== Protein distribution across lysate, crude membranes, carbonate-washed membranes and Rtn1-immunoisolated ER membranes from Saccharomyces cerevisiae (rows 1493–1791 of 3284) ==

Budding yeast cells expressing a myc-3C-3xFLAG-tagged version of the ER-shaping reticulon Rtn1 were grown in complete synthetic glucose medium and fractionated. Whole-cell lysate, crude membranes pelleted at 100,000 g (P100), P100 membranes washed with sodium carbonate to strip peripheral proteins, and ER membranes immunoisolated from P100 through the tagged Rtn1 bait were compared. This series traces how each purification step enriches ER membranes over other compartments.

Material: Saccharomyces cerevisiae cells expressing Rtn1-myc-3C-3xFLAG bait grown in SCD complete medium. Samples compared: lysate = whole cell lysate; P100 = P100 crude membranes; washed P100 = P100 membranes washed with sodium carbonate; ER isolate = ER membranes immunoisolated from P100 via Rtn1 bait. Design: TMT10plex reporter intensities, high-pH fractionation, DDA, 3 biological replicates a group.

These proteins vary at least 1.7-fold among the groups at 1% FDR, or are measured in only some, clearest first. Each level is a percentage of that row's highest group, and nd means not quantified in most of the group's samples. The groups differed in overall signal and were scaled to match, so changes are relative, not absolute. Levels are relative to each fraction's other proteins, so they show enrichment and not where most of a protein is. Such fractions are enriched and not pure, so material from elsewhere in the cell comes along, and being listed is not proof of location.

  CUZ1 [P53899]  lysate = 67, P100 = 100, washed P100 = 42, ER isolate = 16
  BIO2 [P32451]  lysate = 55, P100 = 100, washed P100 = 27, ER isolate = 13
  TIM17 [P39515]  lysate = 25, P100 = 38, washed P100 = 100, ER isolate = 76
  PMA1 [P05030]  lysate = 21, P100 = 47, washed P100 = 97, ER isolate = 100
  SIS1 [P25294]  lysate = 68, P100 = 100, washed P100 = 14, ER isolate = 22
  SLU7 [Q02775]  lysate = 69, P100 = 100, washed P100 = 19, ER isolate = 62
  BOR1 [P53838]  lysate = 20, P100 = 31, washed P100 = 68, ER isolate = 100
  DSD1 [P53095]  lysate = 100, P100 = 34, washed P100 = 15, ER isolate = 16
  REF2 [P42073]  lysate = 61, P100 = 100, washed P100 = 26, ER isolate = 31
  TOH1 [P46992]  lysate = 22, P100 = 38, washed P100 = 96, ER isolate = 100
  PDR5 [P33302]  lysate = 21, P100 = 37, washed P100 = 91, ER isolate = 100
  HXT4 [P32467]  lysate = 20, P100 = 42, washed P100 = 100, ER isolate = 87
  RQT4 [P36119]  lysate = 69, P100 = 100, washed P100 = 20, ER isolate = 76
  BPL1 [P48445]  lysate = 100, P100 = 31, washed P100 = 25, ER isolate = 23
  GPD1 [Q00055]  lysate = 100, P100 = 29, washed P100 = 31, ER isolate = 30
  MDE1 [P47095]  lysate = 100, P100 = 17, washed P100 = 23, ER isolate = 10
  RNA1 [P11745]  lysate = 100, P100 = 20, washed P100 = 20, ER isolate = 12
  BSD2 [P38356]  lysate = 22, P100 = 47, washed P100 = 100, ER isolate = 83
  TOR2 [P32600]  lysate = 26, P100 = 62, washed P100 = 100, ER isolate = 85
  FMP25 [Q08023]  lysate = 28, P100 = 42, washed P100 = 100, ER isolate = 90
  TCD1 [P38756]  lysate = 29, P100 = 45, washed P100 = 84, ER isolate = 100
  MTR10 [Q99189]  lysate = 100, P100 = 20, washed P100 = 30, ER isolate = 37
  SLY1 [P22213]  lysate = 28, P100 = 32, washed P100 = 42, ER isolate = 100
  HHO1 [P53551]  lysate = 46, P100 = 100, washed P100 = 17, ER isolate = 23
  STE18 [P18852]  lysate = 25, P100 = 52, washed P100 = 100, ER isolate = 84
  DAM1 [P53267]  lysate = 92, P100 = 100, washed P100 = 27, ER isolate = 10
  YGL114W [P53134]  lysate = 20, P100 = 44, washed P100 = 96, ER isolate = 100
  MID2 [P36027]  lysate = 23, P100 = 45, washed P100 = 100, ER isolate = 78
  YPR172W [Q06608]  lysate = 100, P100 = 24, washed P100 = 35, ER isolate = 42
  COF1 [Q03048]  lysate = 100, P100 = 18, washed P100 = 19, ER isolate = 7
  DUS3 [Q06053]  lysate = 100, P100 = 44, washed P100 = 36, ER isolate = 22
  GRX1 [P25373]  lysate = 100, P100 = 32, washed P100 = 42, ER isolate = 6
  RIO2 [P40160]  lysate = 90, P100 = 75, washed P100 = 100, ER isolate = 24
  YMC2 [P38087]  lysate = 28, P100 = 45, washed P100 = 96, ER isolate = 100
  LPP1 [Q04396]  lysate = 20, P100 = 50, washed P100 = 100, ER isolate = 39
  VPS51 [P36116]  lysate = 100, P100 = 100, washed P100 = 24, ER isolate = 11
  RPN13 [O13563]  lysate = 100, P100 = 62, washed P100 = 23, ER isolate = 38
  RPL6B [P05739]  lysate = 50, P100 = 100, washed P100 = 69, ER isolate = 21
  LCB5 [Q06147]  lysate = 25, P100 = 44, washed P100 = 66, ER isolate = 100
  RPN10 [P38886]  lysate = 100, P100 = 46, washed P100 = 19, ER isolate = 27
  MIM1 [Q08176]  lysate = 26, P100 = 36, washed P100 = 86, ER isolate = 100
  SOL1 [P50278]  lysate = 100, P100 = 48, washed P100 = 21, ER isolate = 18
  YGR130C [P53278]  lysate = 82, P100 = 89, washed P100 = 25, ER isolate = 100
  LCP5 [P40079]  lysate = 58, P100 = 93, washed P100 = 25, ER isolate = 100
  RRP3 [P38712]  lysate = 29, P100 = 60, washed P100 = 60, ER isolate = 100
  RIM1 [P32445]  lysate = 100, P100 = 53, washed P100 = 20, ER isolate = 20
  YPQ2 [Q06328]  lysate = 17, P100 = 44, washed P100 = 100, ER isolate = 62
  SED5 [Q01590]  lysate = 21, P100 = 47, washed P100 = 100, ER isolate = 70
  MET10 [P39692]  lysate = 100, P100 = 20, washed P100 = 24, ER isolate = 18
  YOR111W [Q99210]  lysate = 100, P100 = 23, washed P100 = 19, ER isolate = 17
  RVB2 [Q12464]  lysate = 100, P100 = 61, washed P100 = 24, ER isolate = 31
  SKP2 [P42843]  lysate = 100, P100 = 25, washed P100 = 16, ER isolate = 22
  COQ11 [Q05892]  lysate = 28, P100 = 54, washed P100 = 100, ER isolate = 98
  YML6 [P51998]  lysate = 65, P100 = 100, washed P100 = 13, ER isolate = 15
  HEM15 [P16622]  lysate = 24, P100 = 37, washed P100 = 45, ER isolate = 100
  THO1 [P40040]  lysate = 74, P100 = 100, washed P100 = 8, ER isolate = 27
  THI6 [P41835]  lysate = 100, P100 = 25, washed P100 = 14, ER isolate = 23
  SNA3 [P14359]  lysate = 16, P100 = 30, washed P100 = 100, ER isolate = 38
  IPT1 [P38954]  lysate = 26, P100 = 51, washed P100 = 100, ER isolate = 64
  PPN2 [P40152]  lysate = 27, P100 = 61, washed P100 = 100, ER isolate = 97
  CLU1 [Q03690]  lysate = 51, P100 = 100, washed P100 = 42, ER isolate = 24
  RRF1 [P38771]  lysate = 51, P100 = 100, washed P100 = 24, ER isolate = 10
  APN1 [P22936]  lysate = 100, P100 = 46, washed P100 = 20, ER isolate = 24
  AIR1 [P40507]  lysate = 44, P100 = 54, washed P100 = 100, ER isolate = 22
  TWF1 [P53250]  lysate = 100, P100 = 31, washed P100 = 24, ER isolate = 24
  CTT1 [P06115]  lysate = 100, P100 = 19, washed P100 = 16, ER isolate = 21
  FTH1 [P38310]  lysate = 18, P100 = 38, washed P100 = 81, ER isolate = 100
  EMG1 [Q06287]  lysate = 63, P100 = 100, washed P100 = 24, ER isolate = 19
  PRS1 [P32895]  lysate = 100, P100 = 52, washed P100 = 45, ER isolate = 25
  RCR2 [Q03446]  lysate = 19, P100 = 39, washed P100 = 100, ER isolate = 78
  APE1 [P14904]  lysate = 100, P100 = 36, washed P100 = 33, ER isolate = 22
  MRPL15 [P36523]  lysate = 69, P100 = 100, washed P100 = 31, ER isolate = 24
  ECM15 [P35195]  lysate = 100, P100 = 22, washed P100 = 17, ER isolate = 16
  PTC2 [P39966]  lysate = 100, P100 = 24, washed P100 = 29, ER isolate = 15
  UPF3 [P48412]  lysate = 25, P100 = 50, washed P100 = 100, ER isolate = 42
  ATP5 [P09457]  lysate = 100, P100 = 98, washed P100 = 16, ER isolate = 60
  AKR2 [Q12013]  lysate = 22, P100 = 51, washed P100 = 100, ER isolate = 47
  TPO4 [Q12256]  lysate = 28, P100 = 46, washed P100 = 93, ER isolate = 100
  CYC2 [P38909]  lysate = 25, P100 = 39, washed P100 = 78, ER isolate = 100
  GIR2 [Q03768]  lysate = 97, P100 = 100, washed P100 = 30, ER isolate = 16
  RTS2 [P40962]  lysate = 72, P100 = 100, washed P100 = 14, ER isolate = 23
  RPA14 [P50106]  lysate = 79, P100 = 100, washed P100 = 13, ER isolate = 41
  GLR1 [P41921]  lysate = 56, P100 = 100, washed P100 = 9, ER isolate = 24
  TRS130 [Q03660]  lysate = 27, P100 = 57, washed P100 = 100, ER isolate = 50
  MSP1 [P28737]  lysate = 27, P100 = 40, washed P100 = 56, ER isolate = 100
  UNG1 [P12887]  lysate = 56, P100 = 100, washed P100 = 11, ER isolate = 30
  MZM1 [Q03429]  lysate = 100, P100 = 34, washed P100 = 14, ER isolate = 18
  CDC15 [P27636]  lysate = 23, P100 = 39, washed P100 = 55, ER isolate = 100
  IPI3 [P53877]  lysate = 53, P100 = 100, washed P100 = 59, ER isolate = 24
  RRM3 [P38766]  lysate = 25, P100 = 55, washed P100 = 100, ER isolate = 95
  SPC42 [P36094]  lysate = 61, P100 = 78, washed P100 = 21, ER isolate = 100
  RPL24A [P04449]  lysate = 16, P100 = 45, washed P100 = 100, ER isolate = 16
  RCF2 [P53721]  lysate = 29, P100 = 39, washed P100 = 93, ER isolate = 100
  AVT4 [P50944]  lysate = 24, P100 = 52, washed P100 = 77, ER isolate = 100
  TPS1 [Q00764]  lysate = 100, P100 = 69, washed P100 = 10, ER isolate = 13
  YMR099C [Q03161]  lysate = 100, P100 = 24, washed P100 = 27, ER isolate = 34
  BDP1 [P46678]  lysate = 88, P100 = 100, washed P100 = 23, ER isolate = 14
  TIM54 [P47045]  lysate = 28, P100 = 40, washed P100 = 100, ER isolate = 87
  ADD66 [P36040]  lysate = 100, P100 = 23, washed P100 = 17, ER isolate = 13
  EFR3 [Q03653]  lysate = 30, P100 = 52, washed P100 = 58, ER isolate = 100
  YHR127W [P38833]  lysate = 52, P100 = 100, washed P100 = 26, ER isolate = 22
  CMK1 [P27466]  lysate = 100, P100 = 49, washed P100 = 21, ER isolate = 17
  LSB3 [P43603]  lysate = 52, P100 = 78, washed P100 = 26, ER isolate = 100
  ATG21 [Q02887]  lysate = 71, P100 = 100, washed P100 = 31, ER isolate = 23
  SOL2 [P37262]  lysate = 100, P100 = 42, washed P100 = 22, ER isolate = 24
  CMD1 [P06787]  lysate = 100, P100 = 48, washed P100 = 14, ER isolate = 47
  SMM1 [P53720]  lysate = 100, P100 = 30, washed P100 = 14, ER isolate = 20
  YPK3 [P38070]  lysate = 42, P100 = 68, washed P100 = 100, ER isolate = 29
  IFH1 [P39520]  lysate = 29, P100 = 38, washed P100 = 36, ER isolate = 100
  SKG1 [P36169]  lysate = 27, P100 = 43, washed P100 = 74, ER isolate = 100
  PRS4 [P38063]  lysate = 100, P100 = 48, washed P100 = 31, ER isolate = 15
  RRP46 [P53256]  lysate = 100, P100 = 96, washed P100 = 20, ER isolate = 23
  HIF1 [Q12373]  lysate = 100, P100 = 21, washed P100 = 23, ER isolate = 22
  REG1 [Q00816]  lysate = 100, P100 = 41, washed P100 = 30, ER isolate = 75
  QNS1 [P38795]  lysate = 100, P100 = 24, washed P100 = 22, ER isolate = 30
  YME1 [P32795]  lysate = 27, P100 = 43, washed P100 = 100, ER isolate = 75
  AIM41 [Q12032]  lysate = 81, P100 = 100, washed P100 = 17, ER isolate = 23
  SSD1 [P24276]  lysate = 96, P100 = 100, washed P100 = 36, ER isolate = 27
  VAC7 [P53950]  lysate = 24, P100 = 60, washed P100 = 100, ER isolate = 66
  CAM1 [P29547]  lysate = 100, P100 = 47, washed P100 = 27, ER isolate = 26
  TUM1 [Q08686]  lysate = 100, P100 = 25, washed P100 = 29, ER isolate = 22
  UTR4 [P32626]  lysate = 100, P100 = 25, washed P100 = 27, ER isolate = 20
  DED1 [P06634]  lysate = 98, P100 = 100, washed P100 = 35, ER isolate = 13
  COX15 [P40086]  lysate = 28, P100 = 46, washed P100 = 100, ER isolate = 87
  MIR1 [P23641]  lysate = 30, P100 = 40, washed P100 = 99, ER isolate = 100
  ECM14 [P38836]  lysate = 88, P100 = 68, washed P100 = 24, ER isolate = 100
  YJR096W [P47137]  lysate = 100, P100 = 18, washed P100 = 11, ER isolate = 12
  MAS2 [P11914]  lysate = 100, P100 = 38, washed P100 = 50, ER isolate = 25
  HSV2 [P50079]  lysate = 48, P100 = 100, washed P100 = 18, ER isolate = 23
  RGT2 [Q12300]  lysate = 14, P100 = 22, washed P100 = 51, ER isolate = 100
  TMT1 [P32643]  lysate = 100, P100 = 20, washed P100 = 21, ER isolate = 20
  YCP4 [P25349]  lysate = 25, P100 = 42, washed P100 = 100, ER isolate = 75
  DOA1 [P36037]  lysate = 100, P100 = 26, washed P100 = 8, ER isolate = 16
  CSL4 [P53859]  lysate = 100, P100 = 86, washed P100 = 20, ER isolate = 34
  KTR5 [P53966]  lysate = 15, P100 = 33, washed P100 = 60, ER isolate = 100
  RPL20A [P0CX23]  lysate = 42, P100 = 90, washed P100 = 100, ER isolate = 30
  MRPL6 [P32904]  lysate = 58, P100 = 100, washed P100 = 22, ER isolate = 16
  AAC3 [P18238]  lysate = 26, P100 = 40, washed P100 = 86, ER isolate = 100
  MFT1 [P33441]  lysate = 100, P100 = 84, washed P100 = 18, ER isolate = 26
  YLR108C [Q12259]  lysate = 100, P100 = 66, washed P100 = 52, ER isolate = 24
  XRN1 [P22147]  lysate = 73, P100 = 100, washed P100 = 37, ER isolate = 21
  SKG6 [P32900]  lysate = 28, P100 = 45, washed P100 = 100, ER isolate = 65
  OMS1 [Q06668]  lysate = 31, P100 = 46, washed P100 = 100, ER isolate = 95
  RPL42A [P0CX27]  lysate = 31, P100 = 78, washed P100 = 100, ER isolate = 33
  PEX8 [P53248]  lysate = 28, P100 = 77, washed P100 = 100, ER isolate = 87
  IES3 [Q12345]  lysate = 100, P100 = 49, washed P100 = 30, ER isolate = 20
  MSS11 [Q03825]  lysate = 27, P100 = 90, washed P100 = 100, ER isolate = 5
  RPL1A [P0CX43]  lysate = 44, P100 = 94, washed P100 = 100, ER isolate = 26
  YMR31 [P19955]  lysate = 83, P100 = 100, washed P100 = 15, ER isolate = 23
  SMD1 [Q02260]  lysate = 100, P100 = 91, washed P100 = 24, ER isolate = 23
  HOM3 [P10869]  lysate = 100, P100 = 27, washed P100 = 38, ER isolate = 31
  YOR283W [Q12040]  lysate = 100, P100 = 76, washed P100 = 31, ER isolate = 19
  FCF1 [Q05498]  lysate = 25, P100 = 53, washed P100 = 100, ER isolate = 43
  LGE1 [Q02796]  lysate = 65, P100 = 100, washed P100 = 44, ER isolate = 13
  MRPL33 [P20084]  lysate = 51, P100 = 100, washed P100 = 11, ER isolate = 35
  PLB1 [P39105]  lysate = 25, P100 = 38, washed P100 = 90, ER isolate = 100
  QCR8 [P08525]  lysate = 23, P100 = 40, washed P100 = 100, ER isolate = 69
  XDJ1 [P39102]  lysate = 27, P100 = 44, washed P100 = 79, ER isolate = 100
  TPA1 [P40032]  lysate = 78, P100 = 100, washed P100 = 13, ER isolate = 32
  MCP2 [Q06567]  lysate = 29, P100 = 44, washed P100 = 100, ER isolate = 70
  STE23 [Q06010]  lysate = 100, P100 = 37, washed P100 = 25, ER isolate = 31
  GAS5 [Q08193]  lysate = 27, P100 = 42, washed P100 = 100, ER isolate = 93
  RDL1 [Q12305]  lysate = 21, P100 = 22, washed P100 = 26, ER isolate = 100
  RAD26 [P40352]  lysate = 88, P100 = 100, washed P100 = 37, ER isolate = 14
  HEM14 [P40012]  lysate = 31, P100 = 42, washed P100 = 60, ER isolate = 100
  RPP0 [P05317]  lysate = 50, P100 = 100, washed P100 = 37, ER isolate = 29
  FYV7 [Q12247]  lysate = 33, P100 = 72, washed P100 = 25, ER isolate = 100
  JAC1 [P53193]  lysate = 100, P100 = 53, washed P100 = 16, ER isolate = 25
  CWC25 [P53854]  lysate = 100, P100 = 71, washed P100 = 16, ER isolate = 29
  URB1 [P34241]  lysate = 30, P100 = 56, washed P100 = 64, ER isolate = 100
  EFM5 [P53200]  lysate = 100, P100 = 16, washed P100 = 20, ER isolate = 12
  MBA1 [P38300]  lysate = 29, P100 = 45, washed P100 = 95, ER isolate = 100
  YIL002W-A [Q3E7Z5]  lysate = 100, P100 = 14, washed P100 = 8, ER isolate = 8
  GEP4 [P38812]  lysate = 23, P100 = 29, washed P100 = 53, ER isolate = 100
  BNA7 [Q04066]  lysate = 100, P100 = 23, washed P100 = 17, ER isolate = 8
  TOP1 [P04786]  lysate = 100, P100 = 52, washed P100 = 25, ER isolate = 38
  PPZ2 [P33329]  lysate = 24, P100 = 35, washed P100 = 67, ER isolate = 100
  PRO1 [P32264]  lysate = 100, P100 = 42, washed P100 = 43, ER isolate = 22
  DIS3 [Q08162]  lysate = 100, P100 = 89, washed P100 = 32, ER isolate = 23
  RPB8 [P20436]  lysate = 100, P100 = 56, washed P100 = 20, ER isolate = 20
  CCC2 [P38995]  lysate = 24, P100 = 48, washed P100 = 100, ER isolate = 53
  DRS1 [P32892]  lysate = 29, P100 = 54, washed P100 = 39, ER isolate = 100
  ALK1 [P43633]  lysate = 24, P100 = 51, washed P100 = 89, ER isolate = 100
  CRP1 [P38845]  lysate = 66, P100 = 100, washed P100 = 22, ER isolate = 49
  SSB2 [P40150]  lysate = 88, P100 = 100, washed P100 = 30, ER isolate = 30
  RIX1 [P38883]  lysate = 52, P100 = 100, washed P100 = 53, ER isolate = 20
  ARC40 [P38328]  lysate = 76, P100 = 100, washed P100 = 18, ER isolate = 24
  RPS16A [P0CX51]  lysate = 63, P100 = 100, washed P100 = 31, ER isolate = 22
  EFT1 [P32324]  lysate = 64, P100 = 100, washed P100 = 35, ER isolate = 21
  MRPL28 [P36527]  lysate = 51, P100 = 89, washed P100 = 100, ER isolate = 15
  YMR310C [Q04867]  lysate = 28, P100 = 53, washed P100 = 56, ER isolate = 100
  DGK1 [Q12382]  lysate = 31, P100 = 16, washed P100 = 29, ER isolate = 100
  ROY1 [Q04847]  lysate = 100, P100 = 30, washed P100 = 25, ER isolate = 32
  ACS2 [P52910]  lysate = 100, P100 = 100, washed P100 = 49, ER isolate = 25
  MIC12 [P38341]  lysate = 28, P100 = 40, washed P100 = 100, ER isolate = 100
  COX11 [P19516]  lysate = 31, P100 = 44, washed P100 = 100, ER isolate = 98
  MRPS35 [P53292]  lysate = 40, P100 = 58, washed P100 = 100, ER isolate = 15
  RRS1 [Q08746]  lysate = 36, P100 = 61, washed P100 = 21, ER isolate = 100
  BIR1 [P47134]  lysate = 20, P100 = 45, washed P100 = 48, ER isolate = 100
  DLS1 [P40366]  lysate = 100, P100 = 21, washed P100 = 15, ER isolate = 4
  PRE8 [P23639]  lysate = 100, P100 = 37, washed P100 = 31, ER isolate = 30
  MPE1 [P35728]  lysate = 100, P100 = 100, washed P100 = 20, ER isolate = 54
  YBR085C-A [O43137]  lysate = 100, P100 = 35, washed P100 = 37, ER isolate = 13
  GPX2 [P38143]  lysate = 46, P100 = 100, washed P100 = 20, ER isolate = 26
  SSA1 [P10591]  lysate = 100, P100 = 28, washed P100 = 19, ER isolate = 30
  NFS1 [P25374]  lysate = 100, P100 = 90, washed P100 = 44, ER isolate = 18
  COX20 [Q04935]  lysate = 24, P100 = 38, washed P100 = 100, ER isolate = 93
  SDH8 [P38345]  lysate = 86, P100 = 24, washed P100 = 40, ER isolate = 100
  GPA2 [P10823]  lysate = 26, P100 = 40, washed P100 = 77, ER isolate = 100
  PET123 [P17558]  lysate = 76, P100 = 100, washed P100 = 17, ER isolate = 17
  PRP43 [P53131]  lysate = 33, P100 = 50, washed P100 = 29, ER isolate = 100
  PNP1 [Q05788]  lysate = 100, P100 = 26, washed P100 = 23, ER isolate = 23
  FSF1 [Q12029]  lysate = 28, P100 = 43, washed P100 = 100, ER isolate = 100
  NQM1 [P53228]  lysate = 100, P100 = 32, washed P100 = 22, ER isolate = 21
  CWC22 [P53333]  lysate = 31, P100 = 52, washed P100 = 34, ER isolate = 100
  AVT7 [P40501]  lysate = 24, P100 = 53, washed P100 = 100, ER isolate = 72
  TES1 [P41903]  lysate = 55, P100 = 100, washed P100 = 30, ER isolate = 71
  FCF2 [Q12035]  lysate = 36, P100 = 73, washed P100 = 30, ER isolate = 100
  NDE1 [P40215]  lysate = 28, P100 = 41, washed P100 = 100, ER isolate = 74
  CDC12 [P32468]  lysate = 47, P100 = 100, washed P100 = 20, ER isolate = 23
  HNM1 [P19807]  lysate = 20, P100 = 27, washed P100 = 51, ER isolate = 100
  ETR1 [P38071]  lysate = 67, P100 = 100, washed P100 = 14, ER isolate = 32
  PRE1 [P22141]  lysate = 100, P100 = 43, washed P100 = 31, ER isolate = 17
  SFM1 [Q12314]  lysate = 100, P100 = 25, washed P100 = 22, ER isolate = 15
  BUR6 [P40096]  lysate = 100, P100 = 30, washed P100 = 20, ER isolate = 18
  RPL32 [P38061]  lysate = 29, P100 = 77, washed P100 = 100, ER isolate = 22
  RNR1 [P21524]  lysate = 100, P100 = 48, washed P100 = 44, ER isolate = 30
  BFR2 [Q06631]  lysate = 75, P100 = 100, washed P100 = 31, ER isolate = 94
  CYT2 [Q00873]  lysate = 26, P100 = 41, washed P100 = 100, ER isolate = 96
  YPL225W [Q08971]  lysate = 71, P100 = 100, washed P100 = 25, ER isolate = 8
  RPL25 [P04456]  lysate = 46, P100 = 100, washed P100 = 40, ER isolate = 23
  MDL1 [P33310]  lysate = 31, P100 = 42, washed P100 = 100, ER isolate = 85
  YER134C [P40081]  lysate = 100, P100 = 36, washed P100 = 42, ER isolate = 26
  RRP42 [Q12277]  lysate = 100, P100 = 92, washed P100 = 20, ER isolate = 23
  GCD10 [P41814]  lysate = 100, P100 = 63, washed P100 = 36, ER isolate = 26
  BRX1 [Q08235]  lysate = 25, P100 = 46, washed P100 = 36, ER isolate = 100
  GLO3 [P38682]  lysate = 66, P100 = 100, washed P100 = 60, ER isolate = 22
  YGR210C [P42942]  lysate = 100, P100 = 38, washed P100 = 18, ER isolate = 21
  KTD1 [P39548]  lysate = 23, P100 = 48, washed P100 = 100, ER isolate = 86
  YML108W [Q03759]  lysate = 100, P100 = 15, washed P100 = 8, ER isolate = 26
  DOT5 [P40553]  lysate = 79, P100 = 100, washed P100 = 26, ER isolate = 13
  HXT3 [P32466]  lysate = 26, P100 = 43, washed P100 = 100, ER isolate = 90
  YDR090C [Q03193]  lysate = 24, P100 = 30, washed P100 = 77, ER isolate = 100
  CPA1 [P07258]  lysate = 100, P100 = 26, washed P100 = 25, ER isolate = 18
  MRPL3 [P36516]  lysate = 64, P100 = 100, washed P100 = 28, ER isolate = 19
  CRH1 [P53301]  lysate = 99, P100 = 30, washed P100 = 56, ER isolate = 100
  TOR1 [P35169]  lysate = 30, P100 = 54, washed P100 = 100, ER isolate = 70
  PRE9 [P23638]  lysate = 100, P100 = 33, washed P100 = 28, ER isolate = 26
  CDC10 [P25342]  lysate = 50, P100 = 100, washed P100 = 30, ER isolate = 24
  RPS14B [P39516]  lysate = 57, P100 = 100, washed P100 = 56, ER isolate = 19
  RTT102 [P53330]  lysate = 100, P100 = 52, washed P100 = 42, ER isolate = 21
  LIP2 [Q06005]  lysate = 71, P100 = 100, washed P100 = 36, ER isolate = 24
  YPL245W [Q12179]  lysate = 63, P100 = 100, washed P100 = 43, ER isolate = 18
  TYW3 [P53177]  lysate = 100, P100 = 35, washed P100 = 26, ER isolate = 77
  BDF1 [P35817]  lysate = 100, P100 = 100, washed P100 = 28, ER isolate = 93
  RPN8 [Q08723]  lysate = 100, P100 = 52, washed P100 = 26, ER isolate = 38
  PHB2 [P50085]  lysate = 25, P100 = 39, washed P100 = 100, ER isolate = 64
  CDC73 [Q06697]  lysate = 100, P100 = 75, washed P100 = 30, ER isolate = 33
  YOL107W [Q12239]  lysate = 26, P100 = 59, washed P100 = 100, ER isolate = 73
  AIM25 [P47140]  lysate = 28, P100 = 41, washed P100 = 100, ER isolate = 88
  CSH1 [P38287]  lysate = 21, P100 = 48, washed P100 = 100, ER isolate = 100
  DBP6 [P53734]  lysate = 31, P100 = 51, washed P100 = 41, ER isolate = 100
  MCY1 [P53206]  lysate = 30, P100 = 47, washed P100 = 100, ER isolate = 89
  AIM24 [P47127]  lysate = 33, P100 = 43, washed P100 = 100, ER isolate = 88
  MSK1 [P32048]  lysate = 42, P100 = 100, washed P100 = 40, ER isolate = 9
  YOR296W [Q08748]  lysate = 31, P100 = 58, washed P100 = 54, ER isolate = 100
  FMP10 [P40098]  lysate = 30, P100 = 45, washed P100 = 100, ER isolate = 92
  HEM4 [P06174]  lysate = 100, P100 = 50, washed P100 = 17, ER isolate = 27
  MDG1 [P53885]  lysate = 89, P100 = 100, washed P100 = 24, ER isolate = 27
  KAE1 [P36132]  lysate = 100, P100 = 32, washed P100 = 37, ER isolate = 27
  GCD11 [P32481]  lysate = 74, P100 = 100, washed P100 = 29, ER isolate = 50
  CDC3 [P32457]  lysate = 49, P100 = 100, washed P100 = 25, ER isolate = 20
  MEX67 [Q99257]  lysate = 66, P100 = 100, washed P100 = 59, ER isolate = 31
  RPL26A [P05743]  lysate = 39, P100 = 100, washed P100 = 33, ER isolate = 16
  PSR1 [Q07800]  lysate = 29, P100 = 54, washed P100 = 83, ER isolate = 100
  RPA12 [P32529]  lysate = 98, P100 = 100, washed P100 = 26, ER isolate = 56
  TRE2 [Q08693]  lysate = 28, P100 = 54, washed P100 = 100, ER isolate = 97
  ENB1 [Q08299]  lysate = 19, P100 = 43, washed P100 = 96, ER isolate = 100
  TSR1 [Q07381]  lysate = 74, P100 = 100, washed P100 = 38, ER isolate = 25
  MSC6 [Q08818]  lysate = 100, P100 = 46, washed P100 = 12, ER isolate = 44
  SHM1 [P37292]  lysate = 100, P100 = 83, washed P100 = 19, ER isolate = 34
  FET4 [P40988]  lysate = 24, P100 = 52, washed P100 = 100, ER isolate = 98
  SDC1 [Q03323]  lysate = 100, P100 = 67, washed P100 = 26, ER isolate = 13
  ENA1 [P13587]  lysate = 25, P100 = 44, washed P100 = 100, ER isolate = 89
  ECT1 [P33412]  lysate = 100, P100 = 16, washed P100 = 27, ER isolate = 52
  RET3 [P53600]  lysate = 44, P100 = 22, washed P100 = 31, ER isolate = 100
  YIL077C [P40508]  lysate = 27, P100 = 37, washed P100 = 100, ER isolate = 80
  PET8 [P38921]  lysate = 25, P100 = 42, washed P100 = 85, ER isolate = 100
  SEC8 [P32855]  lysate = 30, P100 = 71, washed P100 = 64, ER isolate = 100
  SEC2 [P17065]  lysate = 46, P100 = 26, washed P100 = 30, ER isolate = 100
  WTM2 [Q12206]  lysate = 100, P100 = 21, washed P100 = 21, ER isolate = 12
  NIS1 [P53939]  lysate = 23, P100 = 26, washed P100 = 56, ER isolate = 100
  YER010C [P40011]  lysate = 100, P100 = 25, washed P100 = 32, ER isolate = 23
  PAM17 [P36147]  lysate = 29, P100 = 45, washed P100 = 98, ER isolate = 100
  YHR202W [P38887]  lysate = 69, P100 = 30, washed P100 = 28, ER isolate = 100
  ILV3 [P39522]  lysate = 100, P100 = 72, washed P100 = 30, ER isolate = 32
  SAS10 [Q12136]  lysate = 51, P100 = 100, washed P100 = 21, ER isolate = 67
  ATG36 [P46983]  lysate = 28, P100 = 41, washed P100 = 92, ER isolate = 100
  YOR385W [Q08909]  lysate = 36, P100 = 78, washed P100 = 25, ER isolate = 100